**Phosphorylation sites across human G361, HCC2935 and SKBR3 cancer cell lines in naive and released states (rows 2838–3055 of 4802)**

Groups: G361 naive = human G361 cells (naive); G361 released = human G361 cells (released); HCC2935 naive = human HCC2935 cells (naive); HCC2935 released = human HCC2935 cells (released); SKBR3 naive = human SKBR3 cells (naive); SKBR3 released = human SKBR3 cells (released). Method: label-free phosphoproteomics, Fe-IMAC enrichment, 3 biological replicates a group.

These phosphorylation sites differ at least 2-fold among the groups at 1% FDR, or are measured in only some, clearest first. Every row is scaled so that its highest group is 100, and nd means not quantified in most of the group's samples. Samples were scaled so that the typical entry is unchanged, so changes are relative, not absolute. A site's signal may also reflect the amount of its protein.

| gene | residue | protein id | description | G361 naive | G361 released | HCC2935 naive | HCC2935 released | SKBR3 naive | SKBR3 released |
| --- | --- | --- | --- | --- | --- | --- | --- | --- | --- |
| PTPN14 | S594 | Q15678 | Tyrosine-protein phosphatase non-receptor type 14 | 77 | 100 | 54 | nd | 28 | nd |
| SRSF9 | S211 | Q13242 | Serine/arginine-rich splicing factor 9 | 100 | 98 | 54 | 46 | 50 | 38 |
| ADNP | S955 | Q9H2P0 | Activity-dependent neuroprotector homeobox protein | 48 | 63 | 24 | 25 | 100 | 70 |
| MAP1B | T704 | P46821 | Microtubule-associated protein 1B | 28 | 26 | 88 | 100 | nd | nd |
| CASKIN2 | S403 | Q8WXE0 | Caskin-2 | 41 | 30 | 86 | 100 | 29 | 40 |
| NUDC | S139 | Q9Y266 | Nuclear migration protein nudC | 100 | 72 | 46 | 31 | 33 | 31 |
| STMN1 | S38 | P16949 | Stathmin | 65 | 56 | 94 | 100 | 35 | 35 |
| SPEN | S736 | Q96T58 | Msx2-interacting protein | 82 | 94 | 48 | 25 | 97 | 100 |
| KANSL1 | S991 | Q7Z3B3 | KAT8 regulatory NSL complex subunit 1 | 100 | 97 | 70 | 64 | 33 | 41 |
| CSTF2 | S524 | P33240 | Cleavage stimulation factor subunit 2 | 91 | 100 | nd | nd | 27 | nd |
| NUMA1 | T2055 | Q14980 | Nuclear mitotic apparatus protein 1 | 33 | 25 | 71 | nd | 77 | 100 |
| CHD3 | S1601 | Q12873 | Chromodomain-helicase-DNA-binding protein 3 | 39 | 62 | 100 | 82 | 26 | 24 |
| ZKSCAN1 | S208 | P17029 | Zinc finger protein with KRAB and SCAN domains 1 | 100 | 90 | 40 | 45 | 39 | 44 |
| C6orf132 | S965 | Q5T0Z8 | Uncharacterized protein C6orf132 | nd | nd | 100 | 99 | 27 | nd |
| ITGB4 | S1494 | P16144 | Integrin beta-4 | nd | nd | 44 | 100 | nd | nd |
| VPS13B | S1263 | Q7Z7G8 | Intermembrane lipid transfer protein VPS13B | nd | 21 | nd | nd | 100 | nd |
| RNF169 | S403 | Q8NCN4 | E3 ubiquitin-protein ligase RNF169 | 53 | 41 | nd | 52 | 79 | 100 |
| PARD3 | S973 | Q8TEW0 | Partitioning defective 3 homolog | 76 | 82 | 97 | 100 | 34 | nd |
| USP6NL | S391 | Q92738 | USP6 N-terminal-like protein | nd | nd | 46 | 30 | 100 | 91 |
| GATAD2A | S107 | Q86YP4 | Transcriptional repressor p66-alpha | 97 | 100 | 37 | 40 | 67 | 77 |
| TP53BP2 | S698 | Q13625 | Apoptosis-stimulating of p53 protein 2 | 67 | 68 | 75 | 100 | 38 | 37 |
| ZNF106 | S1026 | Q9H2Y7 | Zinc finger protein 106 | 100 | 69 | nd | nd | 37 | 35 |
| DHX8 | S460 | Q14562 | ATP-dependent RNA helicase DHX8 | 84 | 100 | nd | 48 | 36 | nd |
| NCOR1 | S1472 | O75376 | Nuclear receptor corepressor 1 | 73 | 70 | 98 | 100 | 42 | 48 |
| AFF4 | S487 | Q9UHB7 | AF4/FMR2 family member 4 | nd | 100 | 27 | 51 | nd | 14 |
| TAOK1 | S421 | Q7L7X3 | Serine/threonine-protein kinase TAO1 | 100 | 95 | 39 | 43 | 75 | 60 |
| RAF1 | S43 | P04049 | RAF proto-oncogene serine/threonine-protein kinase | 26 | 32 | nd | nd | 93 | 100 |
| SIK3 | T469 | Q9Y2K2 | Serine/threonine-protein kinase SIK3 | nd | nd | nd | 30 | 67 | 100 |
| SON | S1697 | P18583 | Protein SON | 85 | 83 | 46 | 43 | 100 | 86 |
| EDC4 | S879 | Q6P2E9 | Enhancer of mRNA-decapping protein 4 | 47 | nd | 100 | 80 | 28 | 27 |
| ZNF609 | S358 | O15014 | Zinc finger protein 609 | 100 | 96 | 38 | 36 | 81 | 63 |
| RBM14 | S623 | Q96PK6 | RNA-binding protein 14 | 44 | 35 | 93 | 100 | 38 | 53 |
| CBX3 | S176 | Q13185 | Chromobox protein homolog 3 | 68 | 54 | 36 | 35 | 77 | 100 |
| XRN2 | S678 | Q9H0D6 | 5'-3' exoribonuclease 2 | 31 | 32 | nd | nd | nd | 100 |
| HEXIM2 | T32 | Q96MH2 | Protein HEXIM2 | 55 | 52 | 84 | 100 | 26 | nd |
| GPATCH2 | T50 | Q9NW75 | G patch domain-containing protein 2 | 44 | 46 | 33 | 39 | 100 | 78 |
| MINK1 | S993 | Q8N4C8 | Misshapen-like kinase 1 | nd | nd | nd | nd | 28 | 100 |
| PPP1R35 | S52 | Q8TAP8 | Protein phosphatase 1 regulatory subunit 35 | 100 | 80 | nd | nd | nd | 33 |
| NCOR2 | S2054 | Q9Y618 | Nuclear receptor corepressor 2 | 23 | 30 | 42 | 100 | 62 | 78 |
| KHSRP | S181 | Q92945 | Far upstream element-binding protein 2 | 100 | 70 | 52 | 61 | 36 | 40 |
| LRWD1 | S212 | Q9UFC0 | Leucine-rich repeat and WD repeat-containing protein 1 | 100 | 91 | 77 | nd | 31 | 42 |
| TANK | S129 | Q92844 | TRAF family member-associated NF-kappa-B activator | 46 | 38 | 87 | 100 | 43 | 35 |
| RACGAP1 | S214 | Q9H0H5 | Rac GTPase-activating protein 1 | nd | 29 | 100 | 81 | 84 | 91 |
| INPPL1 | S132 | O15357 | Phosphatidylinositol 3,4,5-trisphosphate 5-phosphatase 2 | 100 | 94 | 55 | 42 | 84 | 64 |
| MAP7 | S397 | Q14244 | Ensconsin | 20 | 22 | 70 | 100 | nd | nd |
| USP42 | S856 | Q9H9J4 | Ubiquitin carboxyl-terminal hydrolase 42 | 100 | 90 | 49 | 45 | 38 | 40 |
| NOP2 | S732 | P46087 | 28S rRNA (cytosine(4447)-C(5))-methyltransferase | 54 | 50 | 45 | 37 | 100 | 96 |
| PPP1R12A | S507 | O14974 | Protein phosphatase 1 regulatory subunit 12A | 32 | 26 | 72 | 100 | 77 | 49 |
| KLC1 | S460 | Q07866 | Kinesin light chain 1 | 43 | 40 | 100 | 74 | 43 | 42 |
| WASHC2A/WASHC2C | S288 | Q641Q2 | WASH complex subunit 2A | 31 | 54 | 27 | 30 | 100 | nd |
| ZNF777 | S604 | Q9ULD5 | Zinc finger protein 777 | 100 | 88 | 33 | nd | 23 | 46 |
| WDR26 | S121 | Q9H7D7 | WD repeat-containing protein 26 | 49 | 41 | 42 | 50 | 73 | 100 |
| PRRC2B | S563 | Q5JSZ5 | Protein PRRC2B | 45 | 44 | 100 | 86 | 27 | 50 |
| HNRNPLL | S35 | Q8WVV9 | Heterogeneous nuclear ribonucleoprotein L-like | 93 | 100 | 61 | nd | 37 | 48 |
| YLPM1 | S756 | P49750 | YLP motif-containing protein 1 | 37 | 33 | 100 | 97 | 57 | 58 |
| SYNPO | S525 | Q8N3V7 | Synaptopodin | nd | nd | nd | 100 | nd | 23 |
| SNX2 | S277 | O60749 | Sorting nexin-2 | nd | 34 | 85 | 85 | 100 | 84 |
| TUT7 | S172 | Q5VYS8 | Terminal uridylyltransferase 7 | 42 | 38 | 100 | 82 | 39 | 38 |
| MTUS1 | S1224 | Q9ULD2 | Microtubule-associated tumor suppressor 1 | nd | nd | 31 | nd | 100 | 79 |
| TMEM245 | S332 | Q9H330 | Transmembrane protein 245 | 66 | 57 | 84 | 100 | nd | 29 |
| FGD6 | S605 | Q6ZV73 | FYVE, RhoGEF and PH domain-containing protein 6 | nd | nd | 84 | 100 | 31 | 33 |
| NUP153 | S338 | P49790 | Nuclear pore complex protein Nup153 | 65 | 22 | 42 | 34 | 100 | 53 |
| ANKLE2 | S268 | Q86XL3 | Ankyrin repeat and LEM domain-containing protein 2 | nd | 33 | 100 | 87 | 70 | 49 |
| TP53BP1 | S809 | Q12888 | TP53-binding protein 1 | 61 | 62 | 95 | 100 | 32 | 28 |
| RB1 | S788 | P06400 | Retinoblastoma-associated protein | 42 | 45 | 100 | 85 | 65 | 93 |
| PCYT1A | S347 | P49585 | Choline-phosphate cytidylyltransferase A | 40 | 38 | 100 | 73 | 51 | 95 |
| AHNAK | S1571 | Q09666 | Neuroblast differentiation-associated protein AHNAK | nd | nd | 27 | nd | 94 | 100 |
| PRDM2 | S643 | Q13029 | PR domain zinc finger protein 2 | 100 | 94 | 47 | nd | 39 | 42 |
| NEK3 | S355 | P51956 | Serine/threonine-protein kinase Nek3 | 84 | 100 | 35 | 35 | 46 | 42 |
| ATXN1L | S284 | P0C7T5 | Ataxin-1-like | 79 | 95 | 76 | 100 | 36 | 30 |
| SNAP23 | S34 | O00161 | Synaptosomal-associated protein 23 | 71 | 100 | nd | nd | 30 | 32 |
| KMT2B | S821 | Q9UMN6 | Histone-lysine N-methyltransferase 2B | 100 | nd | 34 | 26 | nd | 92 |
| ARHGEF2 | S932 | Q92974 | Rho guanine nucleotide exchange factor 2 | 72 | 100 | 38 | 37 | 64 | 65 |
| PATL1 | T194 | Q86TB9 | Protein PAT1 homolog 1 | 59 | 56 | 83 | 100 | 39 | 57 |
| TMSB4X | S2 | P62328 | Thymosin beta-4 | nd | nd | 27 | 100 | nd | nd |
| ASPM | S170 | Q8IZT6 | Abnormal spindle-like microcephaly-associated protein | nd | nd | 31 | 38 | 99 | 100 |
| ZBTB21 | S345 | Q9ULJ3 | Zinc finger and BTB domain-containing protein 21 | 54 | 44 | 26 | nd | 87 | 100 |
| RBM15 | S294 | Q96T37 | RNA-binding protein 15 | 100 | 89 | 45 | 45 | 79 | 83 |
| PHACTR1 | S505 | Q9C0D0 | Phosphatase and actin regulator 1 | 29 | 33 | nd | nd | nd | 100 |
| MED1 | S1207 and/or T1215 | Q15648 | Mediator of RNA polymerase II transcription subunit 1 | 49 | 41 | 47 | 43 | 82 | 100 |
| MON1A | S153 | Q86VX9 | Vacuolar fusion protein MON1 homolog A | 92 | 80 | 36 | nd | 60 | 100 |
| KLC3 | S502 | Q6P597 | Kinesin light chain 3 | nd | nd | 80 | 100 | 43 | 46 |
| PIK3R4 | S813 | Q99570 | Phosphoinositide 3-kinase regulatory subunit 4 | 100 | nd | 29 | 37 | 49 | 42 |
| ZNF638 | S1100 | Q14966 | Zinc finger protein 638 | 100 | nd | nd | 25 | nd | nd |
| PALM3 | S375 | A6NDB9 | Paralemmin-3 | 38 | 36 | 86 | 100 | nd | nd |
| OSBPL11 | S181 | Q9BXB4 | Oxysterol-binding protein-related protein 11 | 75 | 75 | nd | 100 | 35 | 31 |
| ARHGAP35 | S1134 | Q9NRY4 | Rho GTPase-activating protein 35 | 25 | 27 | nd | 74 | nd | 100 |
| APRT | S66 | P07741 | Adenine phosphoribosyltransferase | 27 | nd | nd | 100 | 26 | nd |
| TCF20 | S966 | Q9UGU0 | Transcription factor 20 | 93 | 100 | 82 | nd | 41 | 37 |
| SRGAP1 | S917 | Q7Z6B7 | SLIT-ROBO Rho GTPase-activating protein 1 | 30 | 25 | nd | nd | 100 | nd |
| MED1 | T805 | Q15648 | Mediator of RNA polymerase II transcription subunit 1 | 100 | 97 | 44 | 53 | 63 | 74 |
| HIRIP3 | S125 | Q9BW71 | HIRA-interacting protein 3 | 58 | 36 | 100 | 59 | 39 | 44 |
| CCNY | S25 | Q8ND76 | Cyclin-Y | 25 | nd | 35 | 51 | 60 | 100 |
| SIPA1L1 | S1270 | O43166 | Signal-induced proliferation-associated 1-like protein 1 | nd | nd | 100 | nd | 25 | nd |
| HTATSF1 | S453 | O43719 | 17S U2 SnRNP complex component HTATSF1 | 41 | nd | 100 | 98 | 48 | 33 |
| TP53BP1 | S1678 | Q12888 | TP53-binding protein 1 | 62 | 61 | 98 | 100 | 42 | 40 |
| MARF1 | S760 | Q9Y4F3 | Meiosis regulator and mRNA stability factor 1 | 98 | 100 | 62 | 69 | 42 | 39 |
| LIMA1 | S609 | Q9UHB6 | LIM domain and actin-binding protein 1 | 51 | 43 | 78 | 96 | 100 | 77 |
| PKN1 | S562 | Q16512 | Serine/threonine-protein kinase N1 | 34 | 32 | nd | 100 | 46 | nd |
| DOT1L | S1104 | Q8TEK3 | Histone-lysine N-methyltransferase, H3 lysine-79 specific | 100 | 71 | 33 | nd | 66 | 69 |
| TCOF1 | T533 | Q13428 | Treacle protein | 48 | 44 | 53 | 45 | 97 | 100 |
| MICALL1 | S484 | Q8N3F8 | MICAL-like protein 1 | 100 | 94 | 55 | 46 | 53 | 35 |
| TNKS1BP1 | T1282 | Q9C0C2 | 182 kDa tankyrase-1-binding protein | nd | 32 | nd | 100 | 81 | 70 |
| ORC2 | T226 | Q13416 | Origin recognition complex subunit 2 | 42 | 35 | 96 | 57 | 80 | 100 |
| PRKCE | T710 | Q02156 | Protein kinase C epsilon type | 88 | 100 | 17 | nd | 43 | 56 |
| SRRM2 | T1003 | Q9UQ35 | Serine/arginine repetitive matrix protein 2 | 100 | 91 | 54 | 51 | 45 | 50 |
| PPFIA3 | S645 | O75145 | Liprin-alpha-3 | 100 | 80 | nd | nd | nd | 32 |
| C6orf132 | S736 | Q5T0Z8 | Uncharacterized protein C6orf132 | nd | nd | 100 | 43 | 23 | 36 |
| LMNA | S652 | P02545 | Prelamin-A/C | nd | 100 | 34 | 30 | nd | nd |
| ZBTB7A | S526 | O95365 | Zinc finger and BTB domain-containing protein 7A | nd | nd | 24 | 22 | 100 | nd |
| KIDINS220 | S1555 | Q9ULH0 | Kinase D-interacting substrate of 220 kDa | 96 | 100 | 94 | 90 | 47 | 32 |
| AHNAK | S5099 | Q09666 | Neuroblast differentiation-associated protein AHNAK | 32 | 26 | 100 | 85 | 95 | 71 |
| KLHDC4 | S413 | Q8TBB5 | Kelch domain-containing protein 4 | 50 | 35 | nd | nd | 100 | nd |
| MDC1 | S329 | Q14676 | Mediator of DNA damage checkpoint protein 1 | 100 | nd | 70 | 9 | 67 | 74 |
| SPHK2 | S414 | Q9NRA0 | Sphingosine kinase 2 | 44 | 26 | nd | nd | 100 | 54 |
| ASAP2 | S701 | O43150 | Arf-GAP with SH3 domain, ANK repeat and PH domain-containing protein 2 | 35 | 37 | 93 | 100 | 71 | 79 |
| MARCKS | S167 | P29966 | Myristoylated alanine-rich C-kinase substrate | 33 | 28 | 100 | 82 | 55 | 35 |
| SIPA1L1 | S1549 | O43166 | Signal-induced proliferation-associated 1-like protein 1 | 38 | nd | 100 | 96 | 48 | 65 |
| TAOK3 | S324 | Q9H2K8 | Serine/threonine-protein kinase TAO3 | 33 | 33 | 100 | 72 | 60 | 83 |
| CHAF1A | S951 | Q13111 | Chromatin assembly factor 1 subunit A | 100 | nd | 52 | 40 | 33 | nd |
| MAP7D3 | S185 | Q8IWC1 | MAP7 domain-containing protein 3 | nd | 100 | 46 | 51 | 23 | 24 |
| ADD3 | S681 | Q9UEY8 | Gamma-adducin | 99 | 100 | 33 | 46 | nd | 11 |
| YBX1 | S314 | P67809 | Y-box-binding protein 1 | 67 | 59 | 36 | 31 | 79 | 100 |
| TSC22D4 | S279 | Q9Y3Q8 | TSC22 domain family protein 4 | 100 | 71 | 56 | 60 | 60 | 31 |
| BAIAP2L1 | T248 | Q9UHR4 | BAR/IMD domain-containing adapter protein 2-like 1 | nd | nd | 100 | 57 | 21 | 19 |
| SCAMP2 | S319 | O15127 | Secretory carrier-associated membrane protein 2 | nd | nd | 100 | nd | 28 | nd |
| PHRF1 | S867 | Q9P1Y6 | PHD and RING finger domain-containing protein 1 | 100 | 94 | 58 | 87 | 45 | 51 |
| NUSAP1 | T182 | Q9BXS6 | Nucleolar and spindle-associated protein 1 | 46 | 36 | nd | 64 | 100 | 87 |
| CDCA5 | S75 | Q96FF9 | Sororin | 30 | 30 | 100 | 62 | 72 | nd |
| TPD52L2 | S166 | O43399 | Tumor protein D54 | 25 | 29 | 36 | 39 | 48 | 100 |
| GAPVD1 | S1105 | Q14C86 | GTPase-activating protein and VPS9 domain-containing protein 1 | 32 | 29 | 43 | nd | 100 | 84 |
| SON | S1556 | P18583 | Protein SON | 80 | 71 | 43 | 49 | 100 | 88 |
| TOPBP1 | S888 | Q92547 | DNA topoisomerase 2-binding protein 1 | 47 | 52 | 100 | 96 | 41 | 40 |
| ERC1/ERC2 | S191 | Q8IUD2 | ELKS/Rab6-interacting/CAST family member 1 | 79 | 75 | 86 | 100 | 34 | 51 |
| SLC12A4 | T983 | Q9UP95 | Solute carrier family 12 member 4 | 34 | 40 | 53 | 100 | nd | nd |
| MAPK1 | T185 | P28482 | Mitogen-activated protein kinase 1 | 90 | 100 | 35 | 52 | 93 | 87 |
| SRSF6 | S45 | Q13247 | Serine/arginine-rich splicing factor 6 | 73 | 41 | 100 | nd | 28 | 30 |
| MYBBP1A | S1290 | Q9BQG0 | Myb-binding protein 1A | 48 | 38 | 79 | nd | 91 | 100 |
| MTSS2 | S388 | Q765P7 | Protein MTSS 2 | nd | 100 | 28 | nd | 27 | 28 |
| PPP1R13B | S710 | Q96KQ4 | Apoptosis-stimulating of p53 protein 1 | 22 | 24 | 100 | 61 | 41 | 50 |
| SAFB2 | S109 | Q14151 | Scaffold attachment factor B2 | 44 | 56 | nd | 100 | 26 | 32 |
| IFNAR2 | S400 | P48551 | Interferon alpha/beta receptor 2 | 37 | 29 | nd | 58 | 77 | 100 |
| AKAP13 | S1565 | Q12802 | A-kinase anchor protein 13 | 61 | 68 | 84 | 100 | 42 | 48 |
| PRPSAP2 | S227 | O60256 | Phosphoribosyl pyrophosphate synthase-associated protein 2 | 59 | 52 | 100 | nd | 30 | 39 |
| MET | S691 | P08581 | Hepatocyte growth factor receptor | nd | nd | nd | 23 | 34 | 100 |
| LARP4 | S583 | Q71RC2 | La-related protein 4 | 100 | 84 | 40 | nd | 88 | 69 |
| DCUN1D5 | S9 | Q9BTE7 | DCN1-like protein 5 | 100 | 85 | 31 | 46 | 78 | 100 |
| BOD1L1 | T733 | Q8NFC6 | Biorientation of chromosomes in cell division protein 1-like 1 | 94 | 100 | 31 | 53 | 36 | 28 |
| USP24 | S1299 | Q9UPU5 | Ubiquitin carboxyl-terminal hydrolase 24 | 34 | 44 | 86 | 93 | 100 | 83 |
| ARFGAP1 | S343 | Q8N6T3 | ADP-ribosylation factor GTPase-activating protein 1 | 74 | 73 | 35 | 51 | 100 | 86 |
| NOP56 | S570 | O00567 | Nucleolar protein 56 | 64 | 58 | 42 | 45 | 100 | 95 |
| DAPP1 | S276 | Q9UN19 | Dual adapter for phosphotyrosine and 3-phosphotyrosine and 3-phosphoinositide | nd | nd | 33 | 26 | 69 | 100 |
| SPECC1L | S922 | Q69YQ0 | Cytospin-A | nd | nd | 98 | 100 | nd | 26 |
| RFX5 | S185 | P48382 | DNA-binding protein RFX5 | nd | 100 | nd | nd | nd | 30 |
| NDC80 | S55 | O14777 | Kinetochore protein NDC80 homolog | 40 | 36 | 100 | 73 | 60 | 59 |
| DTL | S490 | Q9NZJ0 | Denticleless protein homolog | nd | nd | 27 | 28 | 64 | 100 |
| SCRIB | S504 | Q14160 | Protein scribble homolog | 90 | 81 | 91 | 100 | 43 | 51 |
| ABL1 | S683 | P00519 | Tyrosine-protein kinase ABL1 | 100 | nd | 70 | 41 | 28 | 34 |
| CDK11B/AJAP1/CDK11A | S234 | P21127 | Cyclin-dependent kinase 11B | 100 | 98 | 44 | 45 | 93 | 84 |
| RBBP6 | S1179 | Q7Z6E9 | E3 ubiquitin-protein ligase RBBP6 | 100 | 86 | 41 | 46 | 52 | 46 |
| TUT7 | S132 | Q5VYS8 | Terminal uridylyltransferase 7 | 45 | 37 | 92 | 100 | 46 | 48 |
| SNX16 | S29 | P57768 | Sorting nexin-16 | 100 | 90 | nd | 68 | 35 | 47 |
| CASKIN2 | S697 | Q8WXE0 | Caskin-2 | nd | nd | 100 | 91 | 33 | 50 |
| RNF185 | T106 | Q96GF1 | E3 ubiquitin-protein ligase RNF185 | 100 | 98 | 44 | 22 | 41 | 48 |
| GPRIN1 | S895 | Q7Z2K8 | G protein-regulated inducer of neurite outgrowth 1 | nd | nd | 100 | nd | 23 | nd |
| CTDSPL2 | S28 | Q05D32 | CTD small phosphatase-like protein 2 | 49 | 33 | 96 | 100 | nd | 39 |
| TASOR | S927 | Q9UK61 | Protein TASOR | 100 | 91 | nd | nd | 40 | 37 |
| PGK1 | S203 | P00558 | Phosphoglycerate kinase 1 | 100 | 71 | 72 | 26 | 37 | 43 |
| TNKS1BP1 | S1473 and/or S1476 | Q9C0C2 | 182 kDa tankyrase-1-binding protein | nd | nd | nd | 100 | 25 | nd |
| TTC7A | S182 | Q9ULT0 | Tetratricopeptide repeat protein 7A | nd | nd | 81 | 100 | 37 | 38 |
| RRBP1 | S959 | Q9P2E9 | Ribosome-binding protein 1 | nd | nd | 24 | 29 | 100 | 99 |
| TAGLN2/TAGLN3 | S185 | P37802 | Transgelin-2 | nd | nd | nd | 35 | 51 | 100 |
| SH3GL1 | S292 | Q99961 | Endophilin-A2 | 33 | 30 | nd | nd | nd | 100 |
| BCL2L12 | S189 | Q9HB09 | Bcl-2-like protein 12 | nd | 31 | nd | 53 | 100 | 100 |
| DCAF10 | S63 | Q5QP82 | DDB1- and CUL4-associated factor 10 | 99 | 100 | 41 | 60 | 87 | 69 |
| TANC1 | S1503 | Q9C0D5 | Protein TANC1 | nd | nd | 27 | 100 | nd | 21 |
| SMARCAD1 | S239 | Q9H4L7 | SWI/SNF-related matrix-associated actin-dependent regulator of chromatin subfamily A containing DEAD/H box 1 | 100 | 98 | 52 | 83 | 34 | 40 |
| AP3D1 | S829 | O14617 | AP-3 complex subunit delta-1 | 88 | 79 | 91 | 100 | 45 | 49 |
| JUP | S182 | P14923 | Junction plakoglobin | nd | nd | 76 | 100 | 16 | nd |
| MICALL1 | T318 | Q8N3F8 | MICAL-like protein 1 | 100 | 74 | 56 | 37 | 47 | 31 |
| CCNYL1 | S344 | Q8N7R7 | Cyclin-Y-like protein 1 | 59 | 63 | 100 | 79 | 42 | 30 |
| HTATSF1 | S642 | O43719 | 17S U2 SnRNP complex component HTATSF1 | 32 | 32 | 100 | nd | 66 | 70 |
| SPRED2 | S206 | Q7Z698 | Sprouty-related, EVH1 domain-containing protein 2 | 93 | 100 | nd | nd | 48 | 36 |
| BNIP3L | S168 | O60238 | BCL2/adenovirus E1B 19 kDa protein-interacting protein 3-like | 78 | 100 | 25 | 37 | nd | nd |
| PPP1R7 | S37 | Q15435 | Protein phosphatase 1 regulatory subunit 7 | nd | nd | 100 | 96 | 30 | nd |
| TC2N | S191 | Q8N9U0 | Tandem C2 domains nuclear protein | nd | nd | 100 | 56 | nd | 32 |
| PSMA3 | S250 | P25788 | Proteasome subunit alpha type-3 | nd | nd | 100 | 74 | 19 | nd |
| NCL | T121 | P19338 | Nucleolin | 48 | 36 | 75 | 70 | 100 | 83 |
| SURF6 | S138 | O75683 | Surfeit locus protein 6 | 100 | 88 | 42 | 52 | 42 | 50 |
| TJP2 | S440 | Q9UDY2 | Tight junction protein 2 | nd | nd | 100 | 85 | 36 | nd |
| EIF4ENIF1 | S345 | Q9NRA8 | Eukaryotic translation initiation factor 4E transporter | 48 | 47 | 100 | 93 | 49 | 43 |
| CRYBG3 | S340 | Q68DQ2 | Very large A-kinase anchor protein | nd | 67 | 98 | 100 | 34 | 46 |
| TNKS1BP1 | T239 | Q9C0C2 | 182 kDa tankyrase-1-binding protein | nd | nd | 100 | 75 | 46 | 32 |
| MIA2 | S1167 | Q96PC5 | Melanoma inhibitory activity protein 2 | 36 | 31 | nd | 100 | 67 | 87 |
| TXNRD3 | S32 | Q86VQ6 | Thioredoxin reductase 3 | 96 | 98 | 100 | 95 | 41 | 42 |
| MAPK14 | S2 | Q16539 | Mitogen-activated protein kinase 14 | 48 | 48 | 96 | 100 | 40 | 43 |
| VAMP4 | S30 | O75379 | Vesicle-associated membrane protein 4 | 56 | 36 | 66 | 100 | 24 | 38 |
| RBM4 | S86 | Q9BWF3 | RNA-binding protein 4 | 39 | 37 | 100 | 87 | 69 | 98 |
| BAZ2A | S1207 | Q9UIF9 | Bromodomain adjacent to zinc finger domain protein 2A | 72 | 71 | nd | 33 | 100 | 70 |
| PALB2 | S660 | Q86YC2 | Partner and localizer of BRCA2 | 83 | 100 | 69 | 58 | 30 | nd |
| ARHGEF12 | S1176 | Q9NZN5 | Rho guanine nucleotide exchange factor 12 | 46 | 26 | nd | nd | 100 | 89 |
| ZSCAN21 | S208 | Q9Y5A6 | Zinc finger and SCAN domain-containing protein 21 | 83 | 100 | 27 | nd | 43 | 39 |
| MDM2 | S166 | Q00987 | E3 ubiquitin-protein ligase Mdm2 | 100 | 87 | 32 | 44 | 44 | 40 |
| IBTK | S1069 | Q9P2D0 | Inhibitor of Bruton tyrosine kinase | nd | nd | 29 | 35 | 100 | nd |
| CHAF1B | S410 | Q13112 | Chromatin assembly factor 1 subunit B | 85 | 100 | nd | 34 | 51 | nd |
| HIRIP3 | S370 | Q9BW71 | HIRA-interacting protein 3 | 42 | 48 | 100 | 68 | 34 | 33 |
| VASP | S239 | P50552 | Vasodilator-stimulated phosphoprotein | 34 | 36 | nd | nd | 41 | 100 |
| MBD3 | S85 | O95983 | Methyl-CpG-binding domain protein 3 | 46 | nd | 37 | 25 | 64 | 100 |
| USP20 | S373 | Q9Y2K6 | Ubiquitin carboxyl-terminal hydrolase 20 | 95 | 100 | 24 | 42 | 84 | 60 |
| TMC6 | S127 | Q7Z403 | Transmembrane channel-like protein 6 | 28 | nd | 33 | 36 | 100 | 94 |
| ZMYM4 | S122 | Q5VZL5 | Zinc finger MYM-type protein 4 | 100 | 91 | 41 | 50 | 71 | 66 |
| UCKL1 | S539 | Q9NWZ5 | Uridine-cytidine kinase-like 1 | 100 | 88 | 41 | 37 | 66 | 58 |
| DIP2B | S100 | Q9P265 | Disco-interacting protein 2 homolog B | 84 | 42 | 28 | nd | 59 | 100 |
| NOLC1 | S643 | Q14978 | Nucleolar and coiled-body phosphoprotein 1 | 43 | 50 | 46 | 38 | 100 | 89 |
| PKP4 | S438 | Q99569 | Plakophilin-4 | nd | nd | 73 | 100 | 29 | 43 |
| FTSJ3 | S688 | Q8IY81 | pre-rRNA 2'-O-ribose RNA methyltransferase FTSJ3 | 46 | 43 | 39 | 45 | 100 | 83 |
| ARFGEF2 | S1015 | Q9Y6D5 | Brefeldin A-inhibited guanine nucleotide-exchange protein 2 | nd | nd | nd | 25 | 100 | 53 |
| CTNND1 | T201 | O60716 | Catenin delta-1 | 32 | 52 | 99 | 100 | nd | nd |